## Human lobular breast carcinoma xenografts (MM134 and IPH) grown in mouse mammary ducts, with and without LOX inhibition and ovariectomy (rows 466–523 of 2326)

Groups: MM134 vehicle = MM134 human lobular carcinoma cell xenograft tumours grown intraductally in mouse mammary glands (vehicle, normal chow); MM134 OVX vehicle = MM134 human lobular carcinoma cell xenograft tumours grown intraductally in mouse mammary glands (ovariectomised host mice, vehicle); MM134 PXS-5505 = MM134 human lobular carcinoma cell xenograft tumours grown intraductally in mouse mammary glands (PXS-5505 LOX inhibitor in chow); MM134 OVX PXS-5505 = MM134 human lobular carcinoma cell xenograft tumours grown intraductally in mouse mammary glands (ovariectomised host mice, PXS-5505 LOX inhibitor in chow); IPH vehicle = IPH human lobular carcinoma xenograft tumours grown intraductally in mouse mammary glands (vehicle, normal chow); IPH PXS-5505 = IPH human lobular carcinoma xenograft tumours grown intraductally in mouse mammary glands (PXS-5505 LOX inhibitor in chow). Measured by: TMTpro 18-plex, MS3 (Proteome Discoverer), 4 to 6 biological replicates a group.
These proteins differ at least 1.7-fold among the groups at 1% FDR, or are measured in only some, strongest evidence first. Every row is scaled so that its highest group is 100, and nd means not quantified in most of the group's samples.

{"Gene name": "COLGALT1", "Name": "Procollagen galactosyltransferase 1", "Matched species": "Homo sapiens", "MM134 vehicle": 48, "MM134 OVX vehicle": 27, "MM134 PXS-5505": 36, "MM134 OVX PXS-5505": 28, "IPH vehicle": 100, "IPH PXS-5505": 99}
{"Gene name": "MAPT", "Name": "Microtubule-associated protein tau", "Matched species": "Homo sapiens", "MM134 vehicle": 75, "MM134 OVX vehicle": 15, "MM134 PXS-5505": 100, "MM134 OVX PXS-5505": 15, "IPH vehicle": 15, "IPH PXS-5505": 19}
{"Gene name": "MBD1", "Name": "Methyl-CpG-binding domain protein 1", "Matched species": "Homo sapiens", "MM134 vehicle": 100, "MM134 OVX vehicle": 100, "MM134 PXS-5505": 81, "MM134 OVX PXS-5505": 69, "IPH vehicle": 27, "IPH PXS-5505": 20}
{"Gene name": "THAP12", "Name": "52 kDa repressor of the inhibitor of the protein kinase", "Matched species": "Homo sapiens", "MM134 vehicle": 100, "MM134 OVX vehicle": 91, "MM134 PXS-5505": 84, "MM134 OVX PXS-5505": 87, "IPH vehicle": 26, "IPH PXS-5505": 25}
{"Gene name": "TAF9", "Name": "Transcription initiation factor TFIID subunit 9", "Matched species": "Homo sapiens", "MM134 vehicle": 100, "MM134 OVX vehicle": 76, "MM134 PXS-5505": 74, "MM134 OVX PXS-5505": 77, "IPH vehicle": 21, "IPH PXS-5505": 22}
{"Gene name": "TXNRD3", "Name": "Thioredoxin reductase 3", "Matched species": "Homo sapiens", "MM134 vehicle": 25, "MM134 OVX vehicle": 23, "MM134 PXS-5505": 22, "MM134 OVX PXS-5505": 22, "IPH vehicle": 96, "IPH PXS-5505": 100}
{"Gene name": "PPP6R1", "Name": "Serine/threonine-protein phosphatase 6 regulatory subunit 1", "Matched species": "Homo sapiens", "MM134 vehicle": 32, "MM134 OVX vehicle": 23, "MM134 PXS-5505": 26, "MM134 OVX PXS-5505": 25, "IPH vehicle": 100, "IPH PXS-5505": 94}
{"Gene name": "TM7SF2", "Name": "Delta(14)-sterol reductase TM7SF2", "Matched species": "Homo sapiens", "MM134 vehicle": 20, "MM134 OVX vehicle": 21, "MM134 PXS-5505": 18, "MM134 OVX PXS-5505": 22, "IPH vehicle": 100, "IPH PXS-5505": 79}
{"Gene name": "NDUFAF1", "Name": "Complex I intermediate-associated protein 30, mitochondrial", "Matched species": "Homo sapiens", "MM134 vehicle": 93, "MM134 OVX vehicle": 100, "MM134 PXS-5505": 84, "MM134 OVX PXS-5505": 91, "IPH vehicle": 34, "IPH PXS-5505": 33}
{"Gene name": "LRRC8E", "Name": "Volume-regulated anion channel subunit LRRC8E", "Matched species": "Homo sapiens", "MM134 vehicle": 32, "MM134 OVX vehicle": 27, "MM134 PXS-5505": 27, "MM134 OVX PXS-5505": 28, "IPH vehicle": 99, "IPH PXS-5505": 100}
{"Gene name": "P4HTM", "Name": "Transmembrane prolyl 4-hydroxylase", "Matched species": "Homo sapiens", "MM134 vehicle": 84, "MM134 OVX vehicle": 99, "MM134 PXS-5505": 100, "MM134 OVX PXS-5505": 100, "IPH vehicle": 32, "IPH PXS-5505": 25}
{"Gene name": "GALNT2", "Name": "Polypeptide N-acetylgalactosaminyltransferase 2", "Matched species": "Homo sapiens", "MM134 vehicle": 31, "MM134 OVX vehicle": 26, "MM134 PXS-5505": 26, "MM134 OVX PXS-5505": 22, "IPH vehicle": 100, "IPH PXS-5505": 100}
{"Gene name": "HSPA2", "Name": "Heat shock-related 70 kDa protein 2", "Matched species": "Homo sapiens", "MM134 vehicle": 44, "MM134 OVX vehicle": 29, "MM134 PXS-5505": 35, "MM134 OVX PXS-5505": 29, "IPH vehicle": 100, "IPH PXS-5505": 92}
{"Gene name": "AP3M2", "Name": "AP-3 complex subunit mu-2", "Matched species": "Homo sapiens", "MM134 vehicle": 27, "MM134 OVX vehicle": 28, "MM134 PXS-5505": 29, "MM134 OVX PXS-5505": 28, "IPH vehicle": 100, "IPH PXS-5505": 80}
{"Gene name": "TOM1L1", "Name": "TOM1-like protein 1", "Matched species": "Homo sapiens", "MM134 vehicle": 98, "MM134 OVX vehicle": 100, "MM134 PXS-5505": 78, "MM134 OVX PXS-5505": 99, "IPH vehicle": 33, "IPH PXS-5505": 29}
{"Gene name": "SYPL1", "Name": "Synaptophysin-like protein 1", "Matched species": "Homo sapiens", "MM134 vehicle": 23, "MM134 OVX vehicle": 27, "MM134 PXS-5505": 21, "MM134 OVX PXS-5505": 24, "IPH vehicle": 100, "IPH PXS-5505": 79}
{"Gene name": "ANP32A", "Name": "Acidic leucine-rich nuclear phosphoprotein 32 family member A", "Matched species": "Homo sapiens", "MM134 vehicle": 97, "MM134 OVX vehicle": 96, "MM134 PXS-5505": 100, "MM134 OVX PXS-5505": 93, "IPH vehicle": 30, "IPH PXS-5505": 28}
{"Gene name": "NAP1L5", "Name": "Nucleosome assembly protein 1-like 5", "Matched species": "Homo sapiens", "MM134 vehicle": 100, "MM134 OVX vehicle": 88, "MM134 PXS-5505": 91, "MM134 OVX PXS-5505": 86, "IPH vehicle": 27, "IPH PXS-5505": 33}
{"Gene name": "SLC39A11", "Name": "Zinc transporter ZIP11", "Matched species": "Homo sapiens", "MM134 vehicle": 21, "MM134 OVX vehicle": 15, "MM134 PXS-5505": 20, "MM134 OVX PXS-5505": 18, "IPH vehicle": 100, "IPH PXS-5505": 90}
{"Gene name": "DOCK6", "Name": "Dedicator of cytokinesis protein 6", "Matched species": "Homo sapiens", "MM134 vehicle": 23, "MM134 OVX vehicle": 24, "MM134 PXS-5505": 25, "MM134 OVX PXS-5505": 25, "IPH vehicle": 100, "IPH PXS-5505": 100}
{"Gene name": "TP53I3", "Name": "Quinone oxidoreductase PIG3", "Matched species": "Homo sapiens", "MM134 vehicle": 96, "MM134 OVX vehicle": 100, "MM134 PXS-5505": 93, "MM134 OVX PXS-5505": 99, "IPH vehicle": 30, "IPH PXS-5505": 29}
{"Gene name": "TPM4", "Name": "Tropomyosin alpha-4 chain", "Matched species": "Homo sapiens", "MM134 vehicle": 40, "MM134 OVX vehicle": 27, "MM134 PXS-5505": 34, "MM134 OVX PXS-5505": 26, "IPH vehicle": 93, "IPH PXS-5505": 100}
{"Gene name": "CHCHD4", "Name": "Mitochondrial intermembrane space import and assembly protein 40", "Matched species": "Homo sapiens", "MM134 vehicle": 36, "MM134 OVX vehicle": 37, "MM134 PXS-5505": 30, "MM134 OVX PXS-5505": 37, "IPH vehicle": 100, "IPH PXS-5505": 96}
{"Gene name": "TMEM63A", "Name": "Mechanosensitive cation channel TMEM63A", "Matched species": "Homo sapiens", "MM134 vehicle": 14, "MM134 OVX vehicle": 18, "MM134 PXS-5505": 14, "MM134 OVX PXS-5505": 15, "IPH vehicle": 100, "IPH PXS-5505": 81}
{"Gene name": "LAMTOR1", "Name": "Ragulator complex protein LAMTOR1", "Matched species": "Homo sapiens", "MM134 vehicle": 35, "MM134 OVX vehicle": 33, "MM134 PXS-5505": 31, "MM134 OVX PXS-5505": 31, "IPH vehicle": 100, "IPH PXS-5505": 94}
{"Gene name": "TFAP2A", "Name": "Transcription factor AP-2-alpha", "Matched species": "Homo sapiens", "MM134 vehicle": 100, "MM134 OVX vehicle": 91, "MM134 PXS-5505": 65, "MM134 OVX PXS-5505": 68, "IPH vehicle": 18, "IPH PXS-5505": 17}
{"Gene name": "NUDT16", "Name": "U8 snoRNA-decapping enzyme", "Matched species": "Homo sapiens", "MM134 vehicle": 100, "MM134 OVX vehicle": 69, "MM134 PXS-5505": 58, "MM134 OVX PXS-5505": 78, "IPH vehicle": 16, "IPH PXS-5505": 17}
{"Gene name": "GPCPD1", "Name": "Glycerophosphocholine phosphodiesterase GPCPD1", "Matched species": "Homo sapiens", "MM134 vehicle": 24, "MM134 OVX vehicle": 24, "MM134 PXS-5505": 26, "MM134 OVX PXS-5505": 25, "IPH vehicle": 100, "IPH PXS-5505": 87}
{"Gene name": "COX4I1", "Name": "Cytochrome c oxidase subunit 4 isoform 1, mitochondrial", "Matched species": "Homo sapiens", "MM134 vehicle": 42, "MM134 OVX vehicle": 33, "MM134 PXS-5505": 39, "MM134 OVX PXS-5505": 35, "IPH vehicle": 100, "IPH PXS-5505": 97}
{"Gene name": "SULT1A1", "Name": "Sulfotransferase 1A1", "Matched species": "Homo sapiens", "MM134 vehicle": 22, "MM134 OVX vehicle": 36, "MM134 PXS-5505": 25, "MM134 OVX PXS-5505": 39, "IPH vehicle": 100, "IPH PXS-5505": 90}
{"Gene name": "ETFA", "Name": "Electron transfer flavoprotein subunit alpha, mitochondrial", "Matched species": "Homo sapiens", "MM134 vehicle": 31, "MM134 OVX vehicle": 29, "MM134 PXS-5505": 26, "MM134 OVX PXS-5505": 25, "IPH vehicle": 100, "IPH PXS-5505": 93}
{"Gene name": "DSG2", "Name": "Desmoglein-2", "Matched species": "Homo sapiens", "MM134 vehicle": 44, "MM134 OVX vehicle": 38, "MM134 PXS-5505": 31, "MM134 OVX PXS-5505": 27, "IPH vehicle": 100, "IPH PXS-5505": 84}
{"Gene name": "RDH16", "Name": "Retinol dehydrogenase 16", "Matched species": "Homo sapiens", "MM134 vehicle": 69, "MM134 OVX vehicle": 100, "MM134 PXS-5505": 36, "MM134 OVX PXS-5505": 72, "IPH vehicle": 12, "IPH PXS-5505": 12}
{"Gene name": "SEC24D", "Name": "Protein transport protein Sec24D", "Matched species": "Homo sapiens", "MM134 vehicle": 28, "MM134 OVX vehicle": 30, "MM134 PXS-5505": 28, "MM134 OVX PXS-5505": 25, "IPH vehicle": 100, "IPH PXS-5505": 85}
{"Gene name": "TOR1A", "Name": "Torsin-1A", "Matched species": "Homo sapiens", "MM134 vehicle": 29, "MM134 OVX vehicle": 30, "MM134 PXS-5505": 33, "MM134 OVX PXS-5505": 31, "IPH vehicle": 92, "IPH PXS-5505": 100}
{"Gene name": "SAAL1", "Name": "Protein SAAL1", "Matched species": "Homo sapiens", "MM134 vehicle": 100, "MM134 OVX vehicle": 81, "MM134 PXS-5505": 95, "MM134 OVX PXS-5505": 73, "IPH vehicle": 30, "IPH PXS-5505": 29}
{"Gene name": "MCCC1", "Name": "Methylcrotonoyl-CoA carboxylase subunit alpha, mitochondrial", "Matched species": "Homo sapiens", "MM134 vehicle": 23, "MM134 OVX vehicle": 26, "MM134 PXS-5505": 23, "MM134 OVX PXS-5505": 24, "IPH vehicle": 100, "IPH PXS-5505": 89}
{"Gene name": "TTLL12", "Name": "Tubulin--tyrosine ligase-like protein 12", "Matched species": "Homo sapiens", "MM134 vehicle": 100, "MM134 OVX vehicle": 70, "MM134 PXS-5505": 78, "MM134 OVX PXS-5505": 76, "IPH vehicle": 28, "IPH PXS-5505": 25}
{"Gene name": "HMGN1", "Name": "Non-histone chromosomal protein HMG-14", "Matched species": "Homo sapiens", "MM134 vehicle": 91, "MM134 OVX vehicle": 100, "MM134 PXS-5505": 76, "MM134 OVX PXS-5505": 97, "IPH vehicle": 28, "IPH PXS-5505": 30}
{"Gene name": "MACF1", "Name": "Microtubule-actin cross-linking factor 1, isoforms 1/2/3/4/5", "Matched species": "Homo sapiens", "MM134 vehicle": 86, "MM134 OVX vehicle": 60, "MM134 PXS-5505": 100, "MM134 OVX PXS-5505": 67, "IPH vehicle": 23, "IPH PXS-5505": 21}
{"Gene name": "SUMF2", "Name": "Inactive C-alpha-formylglycine-generating enzyme 2", "Matched species": "Homo sapiens", "MM134 vehicle": 40, "MM134 OVX vehicle": 30, "MM134 PXS-5505": 30, "MM134 OVX PXS-5505": 30, "IPH vehicle": 98, "IPH PXS-5505": 100}
{"Gene name": "RDH13", "Name": "Retinol dehydrogenase 13", "Matched species": "Homo sapiens", "MM134 vehicle": 27, "MM134 OVX vehicle": 32, "MM134 PXS-5505": 27, "MM134 OVX PXS-5505": 35, "IPH vehicle": 100, "IPH PXS-5505": 82}
{"Gene name": "Morf4l1", "Name": "Mortality factor 4-like protein 1", "Matched species": "Mus musculus", "MM134 vehicle": 100, "MM134 OVX vehicle": 93, "MM134 PXS-5505": 87, "MM134 OVX PXS-5505": 100, "IPH vehicle": 29, "IPH PXS-5505": 36}
{"Gene name": "TAF10", "Name": "Transcription initiation factor TFIID subunit 10", "Matched species": "Homo sapiens", "MM134 vehicle": 100, "MM134 OVX vehicle": 89, "MM134 PXS-5505": 80, "MM134 OVX PXS-5505": 98, "IPH vehicle": 23, "IPH PXS-5505": 24}
{"Gene name": "DHRS7B", "Name": "Dehydrogenase/reductase SDR family member 7B", "Matched species": "Homo sapiens", "MM134 vehicle": 18, "MM134 OVX vehicle": 22, "MM134 PXS-5505": 17, "MM134 OVX PXS-5505": 18, "IPH vehicle": 94, "IPH PXS-5505": 100}
{"Gene name": "Mycbp2", "Name": "E3 ubiquitin-protein ligase MYCBP2", "Matched species": "Mus musculus", "MM134 vehicle": 23, "MM134 OVX vehicle": 28, "MM134 PXS-5505": 25, "MM134 OVX PXS-5505": 24, "IPH vehicle": 100, "IPH PXS-5505": 98}
{"Gene name": "NAGLU", "Name": "Alpha-N-acetylglucosaminidase", "Matched species": "Homo sapiens", "MM134 vehicle": 25, "MM134 OVX vehicle": 31, "MM134 PXS-5505": 31, "MM134 OVX PXS-5505": 34, "IPH vehicle": 100, "IPH PXS-5505": 85}
{"Gene name": "POLD4", "Name": "DNA polymerase delta subunit 4", "Matched species": "Homo sapiens", "MM134 vehicle": 100, "MM134 OVX vehicle": 52, "MM134 PXS-5505": 65, "MM134 OVX PXS-5505": 66, "IPH vehicle": 20, "IPH PXS-5505": 19}
{"Gene name": "ALDH9A1", "Name": "4-trimethylaminobutyraldehyde dehydrogenase", "Matched species": "Homo sapiens", "MM134 vehicle": 90, "MM134 OVX vehicle": 100, "MM134 PXS-5505": 87, "MM134 OVX PXS-5505": 99, "IPH vehicle": 34, "IPH PXS-5505": 37}
{"Gene name": "CKB", "Name": "Creatine kinase B-type", "Matched species": "Homo sapiens", "MM134 vehicle": 27, "MM134 OVX vehicle": 33, "MM134 PXS-5505": 25, "MM134 OVX PXS-5505": 39, "IPH vehicle": 99, "IPH PXS-5505": 100}
{"Gene name": "MTMR12", "Name": "Myotubularin-related protein 12", "Matched species": "Homo sapiens", "MM134 vehicle": 23, "MM134 OVX vehicle": 24, "MM134 PXS-5505": 22, "MM134 OVX PXS-5505": 21, "IPH vehicle": 100, "IPH PXS-5505": 86}
{"Gene name": "APOL2", "Name": "Apolipoprotein L2", "Matched species": "Homo sapiens", "MM134 vehicle": 29, "MM134 OVX vehicle": 26, "MM134 PXS-5505": 20, "MM134 OVX PXS-5505": 23, "IPH vehicle": 100, "IPH PXS-5505": 94}
{"Gene name": "WNK4", "Name": "Serine/threonine-protein kinase WNK4", "Matched species": "Homo sapiens", "MM134 vehicle": 92, "MM134 OVX vehicle": 81, "MM134 PXS-5505": 94, "MM134 OVX PXS-5505": 100, "IPH vehicle": 23, "IPH PXS-5505": 20}
{"Gene name": "HMGN2", "Name": "Non-histone chromosomal protein HMG-17", "Matched species": "Homo sapiens", "MM134 vehicle": 100, "MM134 OVX vehicle": 85, "MM134 PXS-5505": 75, "MM134 OVX PXS-5505": 83, "IPH vehicle": 29, "IPH PXS-5505": 30}
{"Gene name": "TMX4", "Name": "Thioredoxin-related transmembrane protein 4", "Matched species": "Homo sapiens", "MM134 vehicle": 22, "MM134 OVX vehicle": 13, "MM134 PXS-5505": 12, "MM134 OVX PXS-5505": 12, "IPH vehicle": 100, "IPH PXS-5505": 69}
{"Gene name": "PLS1", "Name": "Plastin-1", "Matched species": "Homo sapiens", "MM134 vehicle": 100, "MM134 OVX vehicle": 83, "MM134 PXS-5505": 81, "MM134 OVX PXS-5505": 76, "IPH vehicle": 30, "IPH PXS-5505": 28}
{"Gene name": "ACOX1", "Name": "Peroxisomal acyl-coenzyme A oxidase 1", "Matched species": "Homo sapiens", "MM134 vehicle": 24, "MM134 OVX vehicle": 30, "MM134 PXS-5505": 25, "MM134 OVX PXS-5505": 31, "IPH vehicle": 100, "IPH PXS-5505": 58}
{"Gene name": "SLC8A2", "Name": "Sodium/calcium exchanger 2", "Matched species": "Homo sapiens", "MM134 vehicle": 100, "MM134 OVX vehicle": 85, "MM134 PXS-5505": 72, "MM134 OVX PXS-5505": 88, "IPH vehicle": 15, "IPH PXS-5505": 18}